Activated mouse CD8+ T cells: wild type, NAE1 knockout and MLN4924 treatment

Neddylation attaches the ubiquitin-like protein NEDD8 to target proteins. Its best-known targets are the cullin scaffolds of cullin-RING ubiquitin ligases, which need NEDD8 to be active. Activated mouse CD8+ T cells were compared in three states: wild type, cells lacking NAE1 (the regulatory subunit of the NEDD8-activating enzyme), and cells treated with MLN4924 (pevonedistat), a small-molecule inhibitor of that enzyme. The study links neddylation to the metabolic switch to glycolysis that CD8+ T cells make when they become effector cells.

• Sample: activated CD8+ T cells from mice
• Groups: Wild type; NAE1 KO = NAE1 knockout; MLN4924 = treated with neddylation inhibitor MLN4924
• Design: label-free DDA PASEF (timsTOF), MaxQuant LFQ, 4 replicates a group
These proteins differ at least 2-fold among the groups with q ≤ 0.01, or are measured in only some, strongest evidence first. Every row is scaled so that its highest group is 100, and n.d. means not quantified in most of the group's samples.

• Slc2a3 – Solute carrier family 2, facilitated glucose transporter member 3 [P32037] — Wild type = 100, NAE1 KO = 6, MLN4924 = 40
• Metap2 – Methionine aminopeptidase 2 [O08663] — Wild type = 22, NAE1 KO = 86, MLN4924 = 100
• Fam162a – Protein FAM162A [Q9D6U8] — Wild type = 100, NAE1 KO = 10, MLN4924 = 48
• Ero1a – ERO1-like protein alpha [Q8R180] — Wild type = 100, NAE1 KO = 16, MLN4924 = 54
• Txnrd1 – Thioredoxin reductase 1, cytoplasmic [Q9JMH6] — Wild type = 36, NAE1 KO = 91, MLN4924 = 100
• Morf4l1 – Mortality factor 4-like protein 1 [P60762] — Wild type = 25, NAE1 KO = 100, MLN4924 = 94
• Mvd – Diphosphomevalonate decarboxylase [Q99JF5] — Wild type = 100, NAE1 KO = 30, MLN4924 = 85
• Larp4 – La-related protein 4 [Q8BWW4] — Wild type = 32, NAE1 KO = 100, MLN4924 = 34
• Uck2 – Uridine-cytidine kinase 2 [Q99PM9] — Wild type = 33, NAE1 KO = 91, MLN4924 = 100
• Higd1a – HIG1 domain family member 1A, mitochondrial [Q9JLR9] — Wild type = 100, NAE1 KO = 31, MLN4924 = 57
• Slc16a3 – Monocarboxylate transporter 4 [P57787] — Wild type = 100, NAE1 KO = 39, MLN4924 = 80
• Esd – S-formylglutathione hydrolase [Q9R0P3] — Wild type = 40, NAE1 KO = 79, MLN4924 = 100
• Ass1 – Argininosuccinate synthase [P16460] — Wild type = 48, NAE1 KO = 100, MLN4924 = 66
• Adprh – ADP-ribosylhydrolase ARH1 [P54923] — Wild type = 100, NAE1 KO = 45, MLN4924 = 85

Few proteins differ among the three states. Several hypoxia-inducible proteins are highest in wild-type cells and lower when neddylation is lost, most strongly in the knockout: the glucose transporter GLUT3 (Slc2a3), the lactate exporter MCT4 (Slc16a3), Fam162a, Ero1a and Higd1a. Thioredoxin reductase 1 (Txnrd1) moves the other way, rising in both the knockout and the inhibitor-treated cells. It is a classic target of NRF2, a transcription factor normally degraded by a neddylation-dependent cullin-3 ligase, which may explain the rise.